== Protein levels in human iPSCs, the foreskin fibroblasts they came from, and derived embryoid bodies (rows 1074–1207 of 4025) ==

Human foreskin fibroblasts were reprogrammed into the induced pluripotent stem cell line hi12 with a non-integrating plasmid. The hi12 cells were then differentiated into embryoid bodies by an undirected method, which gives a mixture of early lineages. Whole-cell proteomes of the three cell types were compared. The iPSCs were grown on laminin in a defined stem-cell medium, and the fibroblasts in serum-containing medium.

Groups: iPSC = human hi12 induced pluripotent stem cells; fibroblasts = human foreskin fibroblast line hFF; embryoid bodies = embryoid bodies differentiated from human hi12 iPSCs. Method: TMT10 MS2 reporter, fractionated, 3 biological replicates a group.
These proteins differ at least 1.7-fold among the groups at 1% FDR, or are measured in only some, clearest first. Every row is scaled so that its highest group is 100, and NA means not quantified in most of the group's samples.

CST3 Cystatin-C [P01034]  iPSC = 26, fibroblasts = 100, embryoid bodies = 54
FAM168A Protein FAM168A [Q92567]  iPSC = 17, fibroblasts = 100, embryoid bodies = 39
ADGRL2 Adhesion G protein-coupled receptor L2 [O95490]  iPSC = 67, fibroblasts = 26, embryoid bodies = 100
KIF2C Kinesin-like protein KIF2C [Q99661]  iPSC = 100, fibroblasts = 32, embryoid bodies = 62
FAM117B Protein FAM117B [Q6P1L5]  iPSC = 100, fibroblasts = 19, embryoid bodies = 59
GOLGA3 Golgin subfamily A member 3 [Q08378]  iPSC = 32, fibroblasts = 100, embryoid bodies = 32
SHTN1 Shootin-1 [A0MZ66]  iPSC = 100, fibroblasts = 28, embryoid bodies = 98
SCARF2 Scavenger receptor class F member 2 [Q96GP6]  iPSC = 30, fibroblasts = 100, embryoid bodies = 26
ZBED5 Zinc finger BED domain-containing protein 5 [Q49AG3]  iPSC = 100, fibroblasts = 23, embryoid bodies = 87
TPD52 Tumor protein D52 [P55327]  iPSC = 100, fibroblasts = 28, embryoid bodies = 68
PTGR1 Prostaglandin reductase 1 [Q14914]  iPSC = 33, fibroblasts = 100, embryoid bodies = 71
RAP1B/RAP1BL Ras-related protein Rap-1b [P61224]  iPSC = 25, fibroblasts = 100, embryoid bodies = 26
RND3 Rho-related GTP-binding protein RhoE [P61587]  iPSC = 25, fibroblasts = 100, embryoid bodies = 23
NIPSNAP3A/NIPSNAP3B Protein NipSnap homolog 3A [Q9UFN0]  iPSC = 22, fibroblasts = 100, embryoid bodies = 44
TNS3 Tensin-3 [Q68CZ2]  iPSC = 19, fibroblasts = 100, embryoid bodies = 28
RAI14 Ankycorbin [Q9P0K7]  iPSC = 31, fibroblasts = 100, embryoid bodies = 36
CHAF1A Chromatin assembly factor 1 subunit A [Q13111]  iPSC = 96, fibroblasts = 30, embryoid bodies = 100
SORBS1 Sorbin and SH3 domain-containing protein 1 [Q9BX66]  iPSC = 97, fibroblasts = 31, embryoid bodies = 100
MAZ Myc-associated zinc finger protein [P56270]  iPSC = 95, fibroblasts = 30, embryoid bodies = 100
TUBB2B Tubulin beta-2B chain [Q9BVA1]  iPSC = 66, fibroblasts = 21, embryoid bodies = 100
VSIR V-type immunoglobulin domain-containing suppressor of T-cell activation [Q9H7M9]  iPSC = 17, fibroblasts = 100, embryoid bodies = 16
TUBB6 Tubulin beta-6 chain [Q9BUF5]  iPSC = 26, fibroblasts = 100, embryoid bodies = 27
CPS1 Carbamoyl-phosphate synthase [ammonia], mitochondrial [P31327]  iPSC = 56, fibroblasts = 32, embryoid bodies = 100
LANCL1 Glutathione S-transferase LANCL1 [O43813]  iPSC = 31, fibroblasts = 100, embryoid bodies = 49
SORL1 Sortilin-related receptor [Q92673]  iPSC = 100, fibroblasts = 18, embryoid bodies = 48
RRAGA/RRAGB Ras-related GTP-binding protein A [Q7L523]  iPSC = 28, fibroblasts = 100, embryoid bodies = 30
MLKL Mixed lineage kinase domain-like protein [Q8NB16]  iPSC = 75, fibroblasts = 100, embryoid bodies = 18
XYLT1 Xylosyltransferase 1 [Q86Y38]  iPSC = 21, fibroblasts = 100, embryoid bodies = 16
TANK TRAF family member-associated NF-kappa-B activator [Q92844]  iPSC = 28, fibroblasts = 100, embryoid bodies = 30
UGDH UDP-glucose 6-dehydrogenase [O60701]  iPSC = 34, fibroblasts = 100, embryoid bodies = 58
SEMA3C Semaphorin-3C [Q99985]  iPSC = 16, fibroblasts = 100, embryoid bodies = 43
VRTN Vertnin [Q9H8Y1]  iPSC = 100, fibroblasts = 27, embryoid bodies = 45
ZNF800 Zinc finger protein 800 [Q2TB10]  iPSC = 14, fibroblasts = 100, embryoid bodies = 20
ERBB2 Receptor tyrosine-protein kinase erbB-2 [P04626]  iPSC = 100, fibroblasts = 30, embryoid bodies = 50
TERF1 Telomeric repeat-binding factor 1 [P54274]  iPSC = 100, fibroblasts = 26, embryoid bodies = 44
RCN1 Reticulocalbin-1 [Q15293]  iPSC = 27, fibroblasts = 100, embryoid bodies = 56
COQ9 Ubiquinone biosynthesis protein COQ9, mitochondrial [O75208]  iPSC = 28, fibroblasts = 100, embryoid bodies = 22
KIFC1 Kinesin-like protein KIFC1 [Q9BW19]  iPSC = 79, fibroblasts = 29, embryoid bodies = 100
HAPLN3 Hyaluronan and proteoglycan link protein 3 [Q96S86]  iPSC = 100, fibroblasts = 26, embryoid bodies = 26
RAB17 Ras-related protein Rab-17 [Q9H0T7]  iPSC = 100, fibroblasts = 17, embryoid bodies = 14
RAB25 Ras-related protein Rab-25 [P57735]  iPSC = 100, fibroblasts = 23, embryoid bodies = 60
RAVER2 Ribonucleoprotein PTB-binding 2 [Q9HCJ3]  iPSC = 100, fibroblasts = 27, embryoid bodies = 91
ZMYM3 Zinc finger MYM-type protein 3 [Q14202]  iPSC = 62, fibroblasts = 28, embryoid bodies = 100
PPM1E Protein phosphatase 1E [Q8WY54]  iPSC = 83, fibroblasts = 22, embryoid bodies = 100
LPCAT1 Lysophosphatidylcholine acyltransferase 1 [Q8NF37]  iPSC = 100, fibroblasts = 27, embryoid bodies = 62
NOPCHAP1 NOP protein chaperone 1 [Q8N5I9]  iPSC = 100, fibroblasts = 28, embryoid bodies = 71
LRP4 Low-density lipoprotein receptor-related protein 4 [O75096]  iPSC = 25, fibroblasts = 26, embryoid bodies = 100
CPPED1 Serine/threonine-protein phosphatase CPPED1 [Q9BRF8]  iPSC = 28, fibroblasts = 100, embryoid bodies = 32
RRBP1 Ribosome-binding protein 1 [Q9P2E9]  iPSC = 39, fibroblasts = 100, embryoid bodies = 31
DNAJC13 DnaJ homolog subfamily C member 13 [O75165]  iPSC = 34, fibroblasts = 100, embryoid bodies = 37
SC5D Lathosterol oxidase [O75845]  iPSC = 81, fibroblasts = 28, embryoid bodies = 100
MOCS2 Molybdopterin synthase catalytic subunit [O96007]  iPSC = 25, fibroblasts = 100, embryoid bodies = 25
ERGIC1 Endoplasmic reticulum-Golgi intermediate compartment protein 1 [Q969X5]  iPSC = 31, fibroblasts = 100, embryoid bodies = 38
SESN3 Sestrin-3 [P58005]  iPSC = 23, fibroblasts = 23, embryoid bodies = 100
ITPR2 Inositol 1,4,5-trisphosphate-gated calcium channel ITPR2 [Q14571]  iPSC = 100, fibroblasts = 51, embryoid bodies = 31
ZMYND8 MYND-type zinc finger-containing chromatin reader ZMYND8 [Q9ULU4]  iPSC = 90, fibroblasts = 30, embryoid bodies = 100
MOSPD2 Motile sperm domain-containing protein 2 [Q8NHP6]  iPSC = 36, fibroblasts = 100, embryoid bodies = 25
PRSS23 Serine protease 23 [O95084]  iPSC = 18, fibroblasts = 100, embryoid bodies = 21
TMEM263 Transmembrane protein 263 [Q8WUH6]  iPSC = 22, fibroblasts = 100, embryoid bodies = 37
SIPA1L2 Signal-induced proliferation-associated 1-like protein 2 [Q9P2F8]  iPSC = 35, fibroblasts = 22, embryoid bodies = 100
TAX1BP1 Tax1-binding protein 1 [Q86VP1]  iPSC = 40, fibroblasts = 100, embryoid bodies = 34
TANC2 Protein TANC2 [Q9HCD6]  iPSC = 27, fibroblasts = 100, embryoid bodies = 39
TMX3 Protein disulfide-isomerase TMX3 [Q96JJ7]  iPSC = 19, fibroblasts = 100, embryoid bodies = 25
ITGAV Integrin alpha-V [P06756]  iPSC = 31, fibroblasts = 100, embryoid bodies = 48
ATG7 Ubiquitin-like modifier-activating enzyme ATG7 [O95352]  iPSC = 33, fibroblasts = 100, embryoid bodies = 39
PAICS Bifunctional phosphoribosylaminoimidazole carboxylase/phosphoribosylaminoimidazole succinocarboxamide synthetase [P22234]  iPSC = 93, fibroblasts = 35, embryoid bodies = 100
ITPRID2 Protein ITPRID2 [P28290]  iPSC = 16, fibroblasts = 100, embryoid bodies = 24
ADGRE5 Adhesion G protein-coupled receptor E5 [P48960]  iPSC = 7, fibroblasts = 100, embryoid bodies = 5
SERINC1 Serine incorporator 1 [Q9NRX5]  iPSC = 21, fibroblasts = 100, embryoid bodies = 27
GOLGA1 Golgin subfamily A member 1 [Q92805]  iPSC = 33, fibroblasts = 100, embryoid bodies = 34
PRKCB Protein kinase C beta type [P05771]  iPSC = 83, fibroblasts = 29, embryoid bodies = 100
DNAAF2 Protein kintoun [Q9NVR5]  iPSC = 100, fibroblasts = 25, embryoid bodies = 64
ZMYM1 Zinc finger MYM-type protein 1 [Q5SVZ6]  iPSC = 100, fibroblasts = 24, embryoid bodies = 68
NNT NAD(P) transhydrogenase, mitochondrial [Q13423]  iPSC = 25, fibroblasts = 100, embryoid bodies = 43
HSPD1 60 kDa heat shock protein, mitochondrial [P10809]  iPSC = 100, fibroblasts = 32, embryoid bodies = 70
ARF4 ADP-ribosylation factor 4 [P18085]  iPSC = 30, fibroblasts = 100, embryoid bodies = 21
BASP1 Brain acid soluble protein 1 [P80723]  iPSC = 18, fibroblasts = 100, embryoid bodies = 25
COL7A1 Collagen alpha-1(VII) chain [Q02388]  iPSC = 21, fibroblasts = 100, embryoid bodies = 18
DSP Desmoplakin [P15924]  iPSC = 41, fibroblasts = 33, embryoid bodies = 100
AP1G2 AP-1 complex subunit gamma-like 2 [O75843]  iPSC = 100, fibroblasts = 30, embryoid bodies = 69
WASHC2C WASH complex subunit 2C [Q9Y4E1]  iPSC = 34, fibroblasts = 100, embryoid bodies = 34
KPNA2 Importin subunit alpha-1 [P52292]  iPSC = 100, fibroblasts = 25, embryoid bodies = 63
SOX15 Transcription factor SOX-15 [O60248]  iPSC = 100, fibroblasts = NA, embryoid bodies = 25
JUN Transcription factor Jun [P05412]  iPSC = 23, fibroblasts = 100, embryoid bodies = 58
CENPE Centromere-associated protein E [Q02224]  iPSC = 100, fibroblasts = 32, embryoid bodies = 66
COTL1 Coactosin-like protein [Q14019]  iPSC = 32, fibroblasts = 100, embryoid bodies = 40
SKA2 Spindle and kinetochore-associated protein 2 [Q8WVK7]  iPSC = 100, fibroblasts = 29, embryoid bodies = 74
JADE1 Protein Jade-1 [Q6IE81]  iPSC = 100, fibroblasts = 23, embryoid bodies = 63
SIRT1 NAD-dependent protein deacetylase sirtuin-1 [Q96EB6]  iPSC = 100, fibroblasts = 33, embryoid bodies = 83
PAM Peptidyl-glycine alpha-amidating monooxygenase [P19021]  iPSC = 30, fibroblasts = 100, embryoid bodies = 45
BLVRA Biliverdin reductase A [P53004]  iPSC = 45, fibroblasts = 100, embryoid bodies = 35
MAD2L2 Mitotic spindle assembly checkpoint protein MAD2B [Q9UI95]  iPSC = 100, fibroblasts = 27, embryoid bodies = 75
MACROD1 ADP-ribose glycohydrolase MACROD1 [Q9BQ69]  iPSC = 27, fibroblasts = 100, embryoid bodies = 68
ITPK1 Inositol-tetrakisphosphate 1-kinase [Q13572]  iPSC = 100, fibroblasts = 35, embryoid bodies = 27
NF2 Merlin [P35240]  iPSC = 33, fibroblasts = 100, embryoid bodies = 31
MAPRE3 Microtubule-associated protein RP/EB family member 3 [Q9UPY8]  iPSC = 32, fibroblasts = 100, embryoid bodies = 48
RAB5B Ras-related protein Rab-5B [P61020]  iPSC = 33, fibroblasts = 100, embryoid bodies = 47
SBDS Ribosome maturation protein SBDS [Q9Y3A5]  iPSC = 28, fibroblasts = 100, embryoid bodies = 29
NOLC1 Nucleolar and coiled-body phosphoprotein 1 [Q14978]  iPSC = 100, fibroblasts = 34, embryoid bodies = 86
IL17RD Interleukin-17 receptor D [Q8NFM7]  iPSC = 55, fibroblasts = 24, embryoid bodies = 100
APBA1 Amyloid-beta A4 precursor protein-binding family A member 1 [Q02410]  iPSC = 21, fibroblasts = 100, embryoid bodies = 26
RAP1GDS1 Rap1 GTPase-GDP dissociation stimulator 1 [P52306]  iPSC = 30, fibroblasts = 100, embryoid bodies = 47
FLNA Filamin-A [P21333]  iPSC = 34, fibroblasts = 100, embryoid bodies = 34
CALCOCO1 Calcium-binding and coiled-coil domain-containing protein 1 [Q9P1Z2]  iPSC = 29, fibroblasts = 100, embryoid bodies = 29
H3-3A Histone H3.3 [P84243]  iPSC = 85, fibroblasts = 29, embryoid bodies = 100
SBNO1 Protein strawberry notch homolog 1 [A3KN83]  iPSC = 79, fibroblasts = 22, embryoid bodies = 100
PLBD2 Putative phospholipase B-like 2 [Q8NHP8]  iPSC = 31, fibroblasts = 100, embryoid bodies = 32
ACAT2 Acetyl-CoA acetyltransferase, cytosolic [Q9BWD1]  iPSC = 83, fibroblasts = 29, embryoid bodies = 100
CARD11 Caspase recruitment domain-containing protein 11 [Q9BXL7]  iPSC = 100, fibroblasts = 22, embryoid bodies = 27
AURKA Aurora kinase A [O14965]  iPSC = 100, fibroblasts = 27, embryoid bodies = 72
PARVB Beta-parvin [Q9HBI1]  iPSC = 59, fibroblasts = 100, embryoid bodies = 30
FUT8 Alpha-(1,6)-fucosyltransferase [Q9BYC5]  iPSC = 27, fibroblasts = 100, embryoid bodies = 76
IFI35 Interferon-induced 35 kDa protein [P80217]  iPSC = 22, fibroblasts = 100, embryoid bodies = 22
MAPK8IP3 C-Jun-amino-terminal kinase-interacting protein 3 [Q9UPT6]  iPSC = 35, fibroblasts = 20, embryoid bodies = 100
SYNE2 Nesprin-2 [Q8WXH0]  iPSC = 50, fibroblasts = 34, embryoid bodies = 100
RIF1 Telomere-associated protein RIF1 [Q5UIP0]  iPSC = 100, fibroblasts = 33, embryoid bodies = 72
GIT2 ARF GTPase-activating protein GIT2 [Q14161]  iPSC = 27, fibroblasts = 100, embryoid bodies = 28
UBXN6 UBX domain-containing protein 6 [Q9BZV1]  iPSC = 30, fibroblasts = 100, embryoid bodies = 32
UBN2 Ubinuclein-2 [Q6ZU65]  iPSC = 100, fibroblasts = 25, embryoid bodies = 96
VAT1L Synaptic vesicle membrane protein VAT-1 homolog-like [Q9HCJ6]  iPSC = 33, fibroblasts = 25, embryoid bodies = 100
MAP7D1 MAP7 domain-containing protein 1 [Q3KQU3]  iPSC = 29, fibroblasts = 100, embryoid bodies = 77
PALM3 Paralemmin-3 [A6NDB9]  iPSC = 100, fibroblasts = 28, embryoid bodies = 43
MYO1B Unconventional myosin-Ib [O43795]  iPSC = 35, fibroblasts = 100, embryoid bodies = 39
GPATCH4 G patch domain-containing protein 4 [Q5T3I0]  iPSC = 100, fibroblasts = 29, embryoid bodies = 70
WASHC4 WASH complex subunit 4 [Q2M389]  iPSC = 30, fibroblasts = 100, embryoid bodies = 29
SPG21 Maspardin [Q9NZD8]  iPSC = 29, fibroblasts = 100, embryoid bodies = 41
CHAF1B Chromatin assembly factor 1 subunit B [Q13112]  iPSC = 89, fibroblasts = 29, embryoid bodies = 100
DERA Deoxyribose-phosphate aldolase [Q9Y315]  iPSC = 32, fibroblasts = 91, embryoid bodies = 100
NRGN Neurogranin [Q92686]  iPSC = 7, fibroblasts = 25, embryoid bodies = 100
REEP6 Receptor expression-enhancing protein 6 [Q96HR9]  iPSC = 45, fibroblasts = 26, embryoid bodies = 100
HP1BP3 Heterochromatin protein 1-binding protein 3 [Q5SSJ5]  iPSC = 23, fibroblasts = 100, embryoid bodies = 59
CAP2 Adenylyl cyclase-associated protein 2 [P40123]  iPSC = 25, fibroblasts = 100, embryoid bodies = 61
GYG1 Glycogenin-1 [P46976]  iPSC = 32, fibroblasts = 100, embryoid bodies = 29
AHDC1 Transcription factor Gibbin [Q5TGY3]  iPSC = 22, fibroblasts = 27, embryoid bodies = 100